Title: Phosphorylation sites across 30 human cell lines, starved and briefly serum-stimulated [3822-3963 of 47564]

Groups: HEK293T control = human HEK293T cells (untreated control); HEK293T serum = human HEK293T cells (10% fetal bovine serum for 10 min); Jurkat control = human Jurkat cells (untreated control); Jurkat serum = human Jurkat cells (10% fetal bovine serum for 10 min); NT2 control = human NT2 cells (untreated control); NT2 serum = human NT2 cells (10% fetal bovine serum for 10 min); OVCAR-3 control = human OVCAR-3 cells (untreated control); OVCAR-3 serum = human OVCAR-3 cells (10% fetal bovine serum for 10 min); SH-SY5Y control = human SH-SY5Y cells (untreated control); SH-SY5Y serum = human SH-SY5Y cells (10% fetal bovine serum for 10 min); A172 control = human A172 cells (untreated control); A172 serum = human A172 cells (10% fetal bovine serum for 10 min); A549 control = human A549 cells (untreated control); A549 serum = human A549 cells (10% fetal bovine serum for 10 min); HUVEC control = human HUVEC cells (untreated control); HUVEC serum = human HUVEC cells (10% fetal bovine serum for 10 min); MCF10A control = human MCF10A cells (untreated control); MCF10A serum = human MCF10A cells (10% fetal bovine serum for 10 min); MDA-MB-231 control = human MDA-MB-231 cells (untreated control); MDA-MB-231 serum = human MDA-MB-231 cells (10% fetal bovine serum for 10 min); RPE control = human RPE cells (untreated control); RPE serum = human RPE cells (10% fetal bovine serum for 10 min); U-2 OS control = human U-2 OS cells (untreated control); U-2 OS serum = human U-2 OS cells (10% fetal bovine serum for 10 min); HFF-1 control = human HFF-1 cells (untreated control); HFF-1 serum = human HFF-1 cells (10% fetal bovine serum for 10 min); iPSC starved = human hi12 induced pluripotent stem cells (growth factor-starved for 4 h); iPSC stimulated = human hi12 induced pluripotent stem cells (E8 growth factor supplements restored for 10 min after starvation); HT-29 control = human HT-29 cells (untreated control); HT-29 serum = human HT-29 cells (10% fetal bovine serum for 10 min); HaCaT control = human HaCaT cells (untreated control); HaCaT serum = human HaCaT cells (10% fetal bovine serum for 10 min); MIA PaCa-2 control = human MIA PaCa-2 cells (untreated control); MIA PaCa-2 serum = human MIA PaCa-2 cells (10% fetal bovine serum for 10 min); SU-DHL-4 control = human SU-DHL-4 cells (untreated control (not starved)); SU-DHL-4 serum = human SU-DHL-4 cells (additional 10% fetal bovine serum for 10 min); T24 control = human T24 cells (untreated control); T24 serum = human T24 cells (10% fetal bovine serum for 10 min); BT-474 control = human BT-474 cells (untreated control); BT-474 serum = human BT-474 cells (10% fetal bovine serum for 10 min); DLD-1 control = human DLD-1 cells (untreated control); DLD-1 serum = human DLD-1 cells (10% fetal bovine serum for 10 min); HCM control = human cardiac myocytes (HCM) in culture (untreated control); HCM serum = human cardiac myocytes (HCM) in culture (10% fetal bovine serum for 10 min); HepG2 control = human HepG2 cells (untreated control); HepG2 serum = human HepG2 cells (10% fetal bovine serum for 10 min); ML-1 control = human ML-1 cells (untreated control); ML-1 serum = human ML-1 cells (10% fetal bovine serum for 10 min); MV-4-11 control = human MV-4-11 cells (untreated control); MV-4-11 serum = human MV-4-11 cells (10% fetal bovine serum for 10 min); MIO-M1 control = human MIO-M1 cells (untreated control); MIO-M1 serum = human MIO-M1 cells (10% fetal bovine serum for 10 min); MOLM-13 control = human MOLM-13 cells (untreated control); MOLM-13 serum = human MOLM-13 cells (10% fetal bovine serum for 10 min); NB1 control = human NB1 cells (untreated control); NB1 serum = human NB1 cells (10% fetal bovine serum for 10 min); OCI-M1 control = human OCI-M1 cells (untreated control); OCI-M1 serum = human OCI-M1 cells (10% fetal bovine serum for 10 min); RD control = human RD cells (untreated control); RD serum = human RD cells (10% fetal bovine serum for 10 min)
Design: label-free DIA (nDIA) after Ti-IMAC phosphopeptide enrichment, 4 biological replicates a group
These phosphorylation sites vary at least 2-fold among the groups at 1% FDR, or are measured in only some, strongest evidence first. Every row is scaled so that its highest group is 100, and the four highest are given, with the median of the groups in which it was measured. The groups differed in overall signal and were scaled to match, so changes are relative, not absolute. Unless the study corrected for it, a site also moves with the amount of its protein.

PACSIN2 T311 (Protein kinase C and casein kinase substrate in neurons protein 2) [Q9UNF0]: MCF10A serum (100), HepG2 serum (95), ML-1 control (76), HepG2 control (73), median of 60 (33); IPMK S350 (Inositol polyphosphate multikinase) [Q8NFU5]: DLD-1 control (100), BT-474 serum (62), BT-474 control (60), MCF10A control (50), median of 54 (11); DBNL S232 (Drebrin-like protein) [Q9UJU6]: HaCaT control (100), SU-DHL-4 control (96), SU-DHL-4 serum (87), OVCAR-3 control (74), median of 60 (8); ZBTB34 S164 (Zinc finger and BTB domain-containing protein 34) [Q8NCN2]: MV-4-11 control (100), SH-SY5Y control (96), MOLM-13 serum (93), MOLM-13 control (90), median of 36 (6); SH3RF3 S400 (E3 ubiquitin-protein ligase SH3RF3) [Q8TEJ3]: HFF-1 control (100), HUVEC control (87), HFF-1 serum (82), HUVEC serum (69), median of 40 (11); SYNM S1163 (Synemin) [O15061]: NB1 control (100), NB1 serum (97), A549 serum (22), A549 control (18), median of 28 (5); MTSS2 S456 (Protein MTSS 2) [Q765P7]: MIO-M1 serum (100), HFF-1 control (72), HFF-1 serum (68), MIO-M1 control (51), median of 58 (6); REPS1 T539 (RalBP1-associated Eps domain-containing protein 1) [Q96D71]: MCF10A control (100), MCF10A serum (80), iPSC starved (76), iPSC stimulated (71), median of 42 (31); PAK1 S144 (Serine/threonine-protein kinase PAK 1) [Q13153]: OVCAR-3 control (100), OVCAR-3 serum (87), NT2 control (79), NT2 serum (66), median of 60 (19); DAPK2 S299 (Death-associated protein kinase 2) [Q9UIK4]: HFF-1 serum (100), ML-1 serum (59), HaCaT serum (58), HFF-1 control (49), median of 32 (3); WDHD1 S374 (WD repeat and HMG-box DNA-binding protein 1) [O75717]: T24 serum (100), DLD-1 serum (59), Jurkat serum (57), Jurkat control (57), median of 50 (10); TAP1 T485 (Antigen peptide transporter 1) [Q03518]: OCI-M1 serum (100), OCI-M1 control (84), HaCaT control (13), MOLM-13 serum (10), median of 26 (3).
AHNAK S5400 (Neuroblast differentiation-associated protein AHNAK) [Q09666]: HFF-1 serum (100), HFF-1 control (85), HCM control (55), MIO-M1 serum (52), median of 56 (7); UBXN1 S270 (UBX domain-containing protein 1) [Q04323]: OCI-M1 serum (100), OCI-M1 control (66), SU-DHL-4 control (55), MIO-M1 serum (45), median of 58 (17); SLC12A4 S47 (Solute carrier family 12 member 4) [Q9UP95]: HFF-1 serum (100), HCM serum (89), HCM control (67), HFF-1 control (66), median of 58 (15); BCL9 S917 (B-cell CLL/lymphoma 9 protein) [O00512]: NB1 serum (100), NB1 control (100), RD control (65), NT2 control (61), median of 60 (10); IQSEC2 S741 (IQ motif and SEC7 domain-containing protein 2) [Q5JU85]: iPSC stimulated (100), iPSC starved (92), HFF-1 serum (90), MCF10A control (70), median of 46 (32); IRS1 S574 (Insulin receptor substrate 1) [P35568]: MIA PaCa-2 control (100), MIA PaCa-2 serum (83), HFF-1 serum (56), ML-1 serum (30), median of 30 (8); EIF2A S526 (Eukaryotic translation initiation factor 2A) [Q9BY44]: ML-1 serum (100), HCM serum (79), HaCaT serum (76), MCF10A serum (67), median of 56 (11); KRT18 S177 (Keratin, type I cytoskeletal 18) [P05783]: HT-29 control (100), HT-29 serum (91), DLD-1 control (69), A172 control (67), median of 38 (13); TOX2 S201 (TOX high mobility group box family member 2) [Q96NM4]: T24 control (100), T24 serum (59), RD control (15), MDA-MB-231 control (14), median of 28 (3); FAM171A1 S371 (Protein FAM171A1) [Q5VUB5]: RPE serum (100), HepG2 control (56), RPE control (46), HepG2 serum (44), median of 46 (7); EVL S246 (Ena/VASP-like protein) [Q9UI08]: SU-DHL-4 control (100), Jurkat control (81), Jurkat serum (78), SU-DHL-4 serum (74), median of 44 (1); SRP68 S241 (Signal recognition particle subunit SRP68) [Q9UHB9]: A172 serum (100), HepG2 control (95), A172 control (88), NB1 control (73), median of 46 (25).
PPM1J S76 (Protein phosphatase 1J) [Q5JR12]: NT2 control (100), NT2 serum (83), iPSC starved (63), iPSC stimulated (62), median of 56 (7); NES T338 (Nestin) [P48681]: RD serum (100), HUVEC control (97), RD control (89), A172 control (79), median of 38 (24); ZYX S7 (Zyxin) [Q15942]: HFF-1 serum (100), HUVEC serum (92), HUVEC control (57), HCM serum (53), median of 46 (12); ACIN1 S825 (Apoptotic chromatin condensation inducer in the nucleus) [Q9UKV3]: MIO-M1 serum (100), ML-1 serum (51), HCM control (47), RD control (45), median of 60 (13); LMO7 S1516 (LIM domain only protein 7) [Q8WWI1]: T24 serum (100), HFF-1 serum (38), HCM serum (37), RPE serum (36), median of 42 (4); MTCL1 S77 (Microtubule cross-linking factor 1) [Q9Y4B5]: HFF-1 control (100), HCM control (89), T24 control (84), HUVEC control (76), median of 56 (15); TRIM28 S824 (Transcription intermediary factor 1-beta) [Q13263]: iPSC starved (100), SU-DHL-4 serum (91), iPSC stimulated (75), OCI-M1 control (65), median of 54 (18); ADD2 S693 (Beta-adducin) [P35612]: NT2 control (100), SH-SY5Y serum (92), NT2 serum (90), SH-SY5Y control (87), median of 30 (15); DDX17 S571 (Probable ATP-dependent RNA helicase DDX17) [Q92841]: BT-474 serum (100), HCM serum (71), MIO-M1 serum (70), MV-4-11 control (62), median of 58 (8); STRN4 S167 (Striatin-4) [Q9NRL3]: iPSC starved (100), iPSC stimulated (94), MDA-MB-231 control (54), MDA-MB-231 serum (45), median of 58 (13); TRIM33 T505 (E3 ubiquitin-protein ligase TRIM33) [Q9UPN9]: SH-SY5Y control (100), NT2 control (98), HT-29 control (97), HT-29 serum (86), median of 50 (17); FAM83G S356 (Protein FAM83G) [A6ND36]: HaCaT control (100), HaCaT serum (89), MIA PaCa-2 serum (49), T24 control (19), median of 32 (2).
WDR44 T271 (WD repeat-containing protein 44) [Q5JSH3]: BT-474 serum (100), NB1 control (65), BT-474 control (47), MCF10A serum (30), median of 42 (5); TRIM46 T112 (Tripartite motif-containing protein 46) [Q7Z4K8]: NB1 control (100), NB1 serum (74), SH-SY5Y control (62), SH-SY5Y serum (52), median of 38 (6); ZNRD2 S103 (Protein ZNRD2) [O60232]: OVCAR-3 serum (100), HaCaT serum (77), MCF10A serum (67), DLD-1 serum (62), median of 44 (9); EPC2 S538 (Enhancer of polycomb homolog 2) [Q52LR7]: MOLM-13 control (100), MOLM-13 serum (95), U-2 OS serum (95), Jurkat serum (85), median of 60 (33); MAP7D1 S552 (MAP7 domain-containing protein 1) [Q3KQU3]: RPE control (100), A172 serum (92), A172 control (72), ML-1 control (70), median of 58 (25); LRCH1 S532 (Leucine-rich repeat and calponin homology domain-containing protein 1) [Q9Y2L9]: MDA-MB-231 serum (100), MOLM-13 serum (89), MDA-MB-231 control (79), MOLM-13 control (78), median of 58 (21); ZNF551 S126 (Zinc finger protein 551) [Q7Z340]: MV-4-11 serum (100), MV-4-11 control (95), iPSC stimulated (85), DLD-1 serum (65), median of 38 (10); CUX1 S1215 (Homeobox protein cut-like 1) [P39880]: SU-DHL-4 serum (100), SU-DHL-4 control (54), ML-1 serum (49), MIO-M1 serum (37), median of 40 (7); PDS5B S1162 (Sister chromatid cohesion protein PDS5 homolog B) [Q9NTI5]: SU-DHL-4 control (100), SU-DHL-4 serum (92), SH-SY5Y control (88), SH-SY5Y serum (58), median of 58 (13); RETREG2 T330 (Reticulophagy regulator 2) [Q8NC44]: A172 serum (100), RPE serum (85), A172 control (57), MV-4-11 serum (55), median of 50 (23); ATXN2L S424 (Ataxin-2-like protein) [Q8WWM7]: HepG2 serum (100), HepG2 control (97), OCI-M1 serum (61), HEK293T control (59), median of 54 (36); LIMA1 S362 (LIM domain and actin-binding protein 1) [Q9UHB6]: T24 control (100), A172 control (72), HaCaT control (58), MDA-MB-231 control (57), median of 60 (14).
CCNE2 S21 (G1/S-specific cyclin-E2) [O96020]: T24 control (100), MOLM-13 control (94), MOLM-13 serum (93), Jurkat serum (89), median of 54 (42); PALM2AKAP2 S1009 (PALM2-AKAP2 fusion protein) [Q9Y2D5]: HFF-1 serum (100), HCM control (61), HCM serum (55), HUVEC control (45), median of 56 (10); NEDD4L T318 (E3 ubiquitin-protein ligase NEDD4-like) [Q96PU5]: MDA-MB-231 serum (100), MDA-MB-231 control (79), BT-474 serum (73), BT-474 control (53), median of 48 (7); RBM20 S1060 (RNA-binding protein 20) [Q5T481]: NB1 control (100), NB1 serum (87), SH-SY5Y serum (38), SH-SY5Y control (38), median of 22 (12); PPP1R14A S128 (Protein phosphatase 1 regulatory subunit 14A) [Q96A00]: A549 serum (100), A549 control (93), OVCAR-3 control (64), OVCAR-3 serum (64), median of 24 (17); TNFAIP3 S645 (Tumor necrosis factor alpha-induced protein 3) [P21580]: MOLM-13 control (100), HepG2 control (92), HepG2 serum (86), MOLM-13 serum (84), median of 36 (13); TPD52L1 S86 (Tumor protein D53) [Q16890]: MCF10A serum (100), MCF10A control (82), HaCaT serum (75), ML-1 serum (49), median of 26 (16); PCDH9 S932 (Protocadherin-9) [Q9HC56]: A549 control (100), A549 serum (99), HCM control (67), HCM serum (61), median of 34 (8); TYRO3 S818 (Tyrosine-protein kinase receptor TYRO3) [Q06418]: iPSC stimulated (100), iPSC starved (76), HEK293T serum (53), NT2 serum (40), median of 42 (16); SIPA1L1 S1632 (Signal-induced proliferation-associated 1-like protein 1) [O43166]: HFF-1 serum (100), HFF-1 control (99), MCF10A control (75), OVCAR-3 serum (73), median of 48 (9); GMPS T318 (GMP synthase [glutamine-hydrolyzing]) [P49915]: OVCAR-3 control (100), OVCAR-3 serum (75), NT2 control (49), Jurkat control (44), median of 58 (21); AHNAK S5321 (Neuroblast differentiation-associated protein AHNAK) [Q09666]: MIO-M1 serum (100), HCM control (53), HFF-1 control (43), MIO-M1 control (39), median of 20 (11).
CDKN1B S10 (Cyclin-dependent kinase inhibitor 1B) [P46527]: RPE control (100), RPE serum (81), T24 control (57), HT-29 serum (56), median of 48 (15); TJP3 S346 (Tight junction protein ZO-3) [O95049]: HaCaT serum (100), HaCaT control (99), HT-29 serum (73), OVCAR-3 serum (63), median of 26 (9); MYC S296 (Myc proto-oncogene protein) [P01106]: Jurkat serum (100), Jurkat control (74), OCI-M1 control (43), HEK293T control (39), median of 36 (5); GCLC S8 (Glutamate--cysteine ligase catalytic subunit) [P48506]: A549 control (100), A549 serum (90), Jurkat serum (36), HepG2 control (34), median of 52 (8); SPAG9 S203 (C-Jun-amino-terminal kinase-interacting protein 4) [O60271]: HUVEC serum (100), HFF-1 serum (86), HUVEC control (73), U-2 OS serum (62), median of 60 (24); MEX3C S545 (RNA-binding E3 ubiquitin-protein ligase MEX3C) [Q5U5Q3]: SU-DHL-4 control (100), SU-DHL-4 serum (82), iPSC stimulated (46), iPSC starved (32), median of 60 (6); GATAD2B S338 (Transcriptional repressor p66-beta) [Q8WXI9]: U-2 OS serum (100), RPE serum (97), HFF-1 serum (92), NB1 serum (90), median of 44 (10); IRS1 S616 (Insulin receptor substrate 1) [P35568]: HCM serum (100), HFF-1 serum (67), DLD-1 serum (45), U-2 OS serum (44), median of 44 (6); MKNK2 S220 (MAP kinase-interacting serine/threonine-protein kinase 2) [Q9HBH9]: MCF10A control (100), MOLM-13 control (83), Jurkat serum (81), Jurkat control (80), median of 52 (31); TNK2 Y827 (Activated CDC42 kinase 1) [Q07912]: HFF-1 serum (100), HFF-1 control (99), SU-DHL-4 control (80), SU-DHL-4 serum (77), median of 52 (20); NEDD4L T367 (E3 ubiquitin-protein ligase NEDD4-like) [Q96PU5]: BT-474 serum (100), BT-474 control (88), DLD-1 serum (30), iPSC stimulated (22), median of 22 (7); ATAD5 T590 (ATPase family AAA domain-containing protein 5) [Q96QE3]: MOLM-13 serum (100), MOLM-13 control (95), OCI-M1 control (62), OCI-M1 serum (61), median of 54 (16).
SRRM2 S1311 (Serine/arginine repetitive matrix protein 2) [Q9UQ35]: MIA PaCa-2 serum (100), MIA PaCa-2 control (86), DLD-1 serum (63), iPSC stimulated (58), median of 52 (13); LIMA1 S132 (LIM domain and actin-binding protein 1) [Q9UHB6]: HT-29 control (100), HT-29 serum (85), HaCaT control (82), HaCaT serum (74), median of 60 (7); LUZP1 S512 (Leucine zipper protein 1) [Q86V48]: HCM control (100), MCF10A serum (80), T24 serum (71), U-2 OS serum (71), median of 50 (13); DLG5 S264 (Disks large homolog 5) [Q8TDM6]: RPE control (100), RPE serum (81), MCF10A control (59), MCF10A serum (45), median of 50 (13); CTNND1 T59 (Catenin delta-1) [O60716]: HFF-1 control (100), HFF-1 serum (66), HUVEC serum (52), HUVEC control (43), median of 50 (8); ZFP36L2 S440 (mRNA decay activator protein ZFP36L2) [P47974]: HFF-1 control (100), MV-4-11 control (64), MV-4-11 serum (62), HFF-1 serum (56), median of 46 (5); MSANTD2 S436 (Myb/SANT-like DNA-binding domain-containing protein 2) [Q6P1R3]: SH-SY5Y serum (100), RPE control (82), HUVEC serum (79), RPE serum (79), median of 60 (31); SIPA1L1 S1708 (Signal-induced proliferation-associated 1-like protein 1) [O43166]: OVCAR-3 control (100), OVCAR-3 serum (96), iPSC starved (81), U-2 OS serum (73), median of 40 (25); ARHGAP21 S477 (Rho GTPase-activating protein 21) [Q5T5U3]: HFF-1 control (100), HCM control (83), HFF-1 serum (58), HaCaT serum (53), median of 60 (25); ASXL2 S571 (Putative Polycomb group protein ASXL2) [Q76L83]: MIA PaCa-2 serum (100), SU-DHL-4 serum (84), MCF10A serum (78), MDA-MB-231 serum (77), median of 58 (15); NUMA1 S2047 (Nuclear mitotic apparatus protein 1) [Q14980]: MIO-M1 serum (100), RPE serum (65), HFF-1 serum (64), HCM serum (62), median of 60 (9); PLCG2 S677 (1-phosphatidylinositol 4,5-bisphosphate phosphodiesterase gamma-2) [P16885]: SU-DHL-4 control (100), SU-DHL-4 serum (92), MV-4-11 control (7), MV-4-11 serum (7), median of 22 (<1).
ADAT1 S227 (tRNA-specific adenosine deaminase 1) [Q9BUB4]: ML-1 serum (100), MIO-M1 serum (99), ML-1 control (67), DLD-1 serum (55), median of 24 (29); INPP4A S955 (Inositol polyphosphate-4-phosphatase type I A) [Q96PE3]: NB1 serum (100), HCM serum (85), NB1 control (85), HCM control (72), median of 48 (6); H3C1 T46 (Histone H3.1) [P68431]: SU-DHL-4 control (100), MOLM-13 serum (85), MOLM-13 control (82), SU-DHL-4 serum (64), median of 46 (9); CRACD S1017 (Capping protein-inhibiting regulator of actin dynamics) [Q6ZU35]: NB1 control (100), NB1 serum (95), SH-SY5Y control (83), SH-SY5Y serum (68), median of 46 (5); STK10 S417 (Serine/threonine-protein kinase 10) [O94804]: SU-DHL-4 serum (100), SU-DHL-4 control (90), HFF-1 control (82), HFF-1 serum (60), median of 60 (14); SCAF4 S216 (SR-related and CTD-associated factor 4) [O95104]: SU-DHL-4 control (100), SU-DHL-4 serum (49), SH-SY5Y control (33), iPSC starved (22), median of 58 (6); TAF4 S109 (Transcription initiation factor TFIID subunit 4) [O00268]: SU-DHL-4 control (100), RD serum (91), HT-29 control (85), HepG2 control (79), median of 48 (21); SHANK2 S422 (SH3 and multiple ankyrin repeat domains protein 2) [Q9UPX8]: BT-474 control (100), A549 control (88), A549 serum (85), HepG2 serum (81), median of 38 (5); FOXC2 S232 (Forkhead box protein C2) [Q99958]: RPE control (100), RPE serum (82), HCM control (61), HUVEC control (56), median of 18 (14); KLRG2 S95 (Killer cell lectin-like receptor subfamily G member 2) [A4D1S0]: OVCAR-3 serum (100), OVCAR-3 control (74), BT-474 serum (51), BT-474 control (35), median of 18 (<1); GAB2 S223 (GRB2-associated-binding protein 2) [Q9UQC2]: NB1 control (100), SH-SY5Y control (91), NB1 serum (85), SH-SY5Y serum (73), median of 48 (6); FOXP4 S554 (Forkhead box protein P4) [Q8IVH2]: BT-474 serum (100), BT-474 control (75), HepG2 serum (75), HepG2 control (68), median of 58 (17).
PABPC4 S315 (Polyadenylate-binding protein 4) [Q13310]: OCI-M1 serum (100), OCI-M1 control (99), iPSC starved (66), ML-1 control (64), median of 58 (19); MARF1 S760 (Meiosis regulator and mRNA stability factor 1) [Q9Y4F3]: HepG2 control (100), SU-DHL-4 control (72), HepG2 serum (69), A549 control (68), median of 60 (23); CTTN S405 (Src substrate cortactin) [Q14247]: HFF-1 serum (100), HCM serum (89), T24 serum (81), MCF10A serum (56), median of 54 (29); PAK2 S197 (Serine/threonine-protein kinase PAK 2) [Q13177]: HFF-1 serum (100), HUVEC control (79), HUVEC serum (77), ML-1 serum (41), median of 60 (11); KIF1B T1650 (Kinesin-like protein KIF1B) [O60333]: OVCAR-3 serum (100), OVCAR-3 control (91), HaCaT control (39), Jurkat control (38), median of 34 (4); RAPH1 S853 (Ras-associated and pleckstrin homology domains-containing protein 1) [Q70E73]: RD serum (100), ML-1 serum (65), RD control (59), HFF-1 serum (58), median of 42 (8); AHNAK S4684 (Neuroblast differentiation-associated protein AHNAK) [Q09666]: T24 serum (100), MIO-M1 control (96), MIO-M1 serum (71), T24 control (71), median of 56 (15); CD2AP S86 (CD2-associated protein) [Q9Y5K6]: OVCAR-3 control (100), OVCAR-3 serum (83), HepG2 serum (75), DLD-1 serum (56), median of 56 (16); RPL24 T83 (Large ribosomal subunit protein eL24) [P83731]: HCM control (100), HCM serum (97), RPE serum (69), MIO-M1 serum (60), median of 60 (10); SAMD4A S651 (Protein Smaug homolog 1) [Q9UPU9]: HFF-1 control (100), HUVEC control (80), HFF-1 serum (78), HUVEC serum (76), median of 42 (6); PLPP6 S26 (Polyisoprenoid diphosphate/phosphate phosphohydrolase PLPP6) [Q8IY26]: OCI-M1 serum (100), OCI-M1 control (63), MCF10A serum (61), OVCAR-3 serum (51), median of 60 (6); WASF2 S215 (Actin-binding protein WASF2) [Q9Y6W5]: HaCaT control (100), OVCAR-3 control (31), HaCaT serum (30), BT-474 control (25), median of 38 (3).
FRMD6 S525 (FERM domain-containing protein 6) [Q96NE9]: MIO-M1 serum (100), MDA-MB-231 serum (94), MCF10A serum (83), MIO-M1 control (62), median of 46 (13); LRRFIP2 S582 (Leucine-rich repeat flightless-interacting protein 2) [Q9Y608]: HCM serum (100), MCF10A serum (77), DLD-1 serum (46), HFF-1 serum (41), median of 26 (5); EFNB2 S260 (Ephrin-B2) [P52799]: HT-29 control (100), HT-29 serum (80), SH-SY5Y control (51), SH-SY5Y serum (48), median of 46 (11); ATN1 S358 (Atrophin-1) [P54259]: NB1 serum (100), NB1 control (75), HUVEC control (41), SH-SY5Y serum (25), median of 40 (5); TOB1 S205 (Protein Tob1) [P50616]: HT-29 control (100), HT-29 serum (88), BT-474 control (55), BT-474 serum (37), median of 60 (8); CIZ1 T225 (Cip1-interacting zinc finger protein) [Q9ULV3]: Jurkat serum (100), MOLM-13 control (67), Jurkat control (59), A172 serum (45), median of 32 (8); USP8 S153 (Ubiquitin carboxyl-terminal hydrolase 8) [P40818]: HT-29 control (100), HT-29 serum (94), HaCaT control (54), SU-DHL-4 control (34), median of 52 (5); BCAS3 S488 (BCAS3 microtubule associated cell migration factor) [Q9H6U6]: HCM control (100), BT-474 control (95), OVCAR-3 control (90), RPE control (85), median of 60 (28); AAK1 S637 (AP2-associated protein kinase 1) [Q2M2I8]: HFF-1 control (100), HFF-1 serum (83), HCM serum (58), HCM control (53), median of 60 (25); ARHGAP35 S589 (Rho GTPase-activating protein 35) [Q9NRY4]: HCM serum (100), MCF10A serum (86), T24 serum (79), MV-4-11 control (73), median of 58 (19); SHB S190 (SH2 domain-containing adapter protein B) [Q15464]: RPE serum (100), HCM serum (94), HCM control (67), OVCAR-3 control (66), median of 48 (6); MAPK1 Y187 (Mitogen-activated protein kinase 1) [P28482]: RPE serum (100), MCF10A serum (87), HFF-1 serum (76), HUVEC serum (76), median of 60 (20).
PKP4 S776 (Plakophilin-4) [Q99569]: HFF-1 serum (100), HepG2 serum (98), HepG2 control (95), A549 control (93), median of 58 (43); SPEN S1636 (Msx2-interacting protein) [Q96T58]: HEK293T control (100), HEK293T serum (99), Jurkat serum (40), A549 serum (38), median of 56 (16); USP15 S242 (Ubiquitin carboxyl-terminal hydrolase 15) [Q9Y4E8]: OCI-M1 serum (100), OCI-M1 control (91), RD serum (74), RD control (65), median of 60 (22); UBA1 S4 (Ubiquitin-like modifier-activating enzyme 1) [P22314]: SU-DHL-4 control (100), SU-DHL-4 serum (92), MIA PaCa-2 serum (78), HaCaT control (43), median of 42 (3); SUN1 S100 (SUN domain-containing protein 1) [O94901]: HUVEC serum (100), T24 serum (94), HaCaT serum (86), MIO-M1 serum (84), median of 42 (31); PTPN21 S660 (Tyrosine-protein phosphatase non-receptor type 21) [Q16825]: HFF-1 control (100), HUVEC control (54), SH-SY5Y control (49), U-2 OS control (47), median of 44 (12); LLGL1 S663 (Lethal(2) giant larvae protein homolog 1) [Q15334]: HepG2 control (100), HepG2 serum (88), T24 control (64), NT2 serum (56), median of 50 (32); NRP1 S894 (Neuropilin-1) [O14786]: RPE serum (100), RPE control (90), HCM control (42), HCM serum (41), median of 30 (16); PHKA1 S735 (Phosphorylase b kinase regulatory subunit alpha, skeletal muscle isoform) [P46020]: MDA-MB-231 control (100), MDA-MB-231 serum (92), ML-1 control (82), RD serum (74), median of 54 (11); PDGFRB S712 (Platelet-derived growth factor receptor beta) [P09619]: HFF-1 serum (100), HFF-1 control (69), RPE serum (56), RPE control (45), median of 18 (7); BDP1 S2227 (Transcription factor TFIIIB component B'' homolog) [A6H8Y1]: NT2 control (100), NT2 serum (98), SH-SY5Y control (2), HEK293T serum (2), median of 18 (1); MAP4K3 S398 (Mitogen-activated protein kinase kinase kinase kinase 3) [Q8IVH8]: OVCAR-3 control (100), HaCaT control (99), OVCAR-3 serum (62), HaCaT serum (57), median of 26 (5).
CAPRIN1 S335 (Caprin-1) [Q14444]: iPSC stimulated (100), U-2 OS serum (68), U-2 OS control (46), OCI-M1 serum (38), median of 58 (9); SPEN T2938 (Msx2-interacting protein) [Q96T58]: HT-29 serum (100), HEK293T serum (74), HEK293T control (53), Jurkat control (42), median of 48 (14); ABI1 T200 (Abl interactor 1) [Q8IZP0]: MCF10A serum (100), MCF10A control (80), HCM control (55), ML-1 serum (47), median of 58 (11); THOC5 T328 (THO complex subunit 5) [Q13769]: HCM serum (100), DLD-1 serum (72), T24 serum (71), BT-474 serum (70), median of 60 (17); NEDD9 Y214 (Enhancer of filamentation 1) [Q14511]: HepG2 serum (100), HepG2 control (86), DLD-1 control (25), A549 control (22), median of 26 (4); AHNAK2 S1511 (Protein AHNAK2) [Q8IVF2]: HCM control (100), HFF-1 control (51), HCM serum (50), HaCaT control (33), median of 32 (5); AHNAK2 S1181 (Protein AHNAK2) [Q8IVF2]: HCM control (100), HFF-1 control (51), HCM serum (50), HaCaT control (33), median of 32 (5); AHNAK2 S2501 (Protein AHNAK2) [Q8IVF2]: HCM control (100), HFF-1 control (51), HCM serum (50), HaCaT control (33), median of 32 (5); MAP1A S1626 (Microtubule-associated protein 1A) [P78559]: ML-1 serum (100), ML-1 control (94), HFF-1 control (92), MIO-M1 serum (90), median of 30 (12); IRAK1 S110 (Interleukin-1 receptor-associated kinase 1) [P51617]: HT-29 serum (100), T24 control (90), MIA PaCa-2 serum (87), T24 serum (75), median of 58 (18).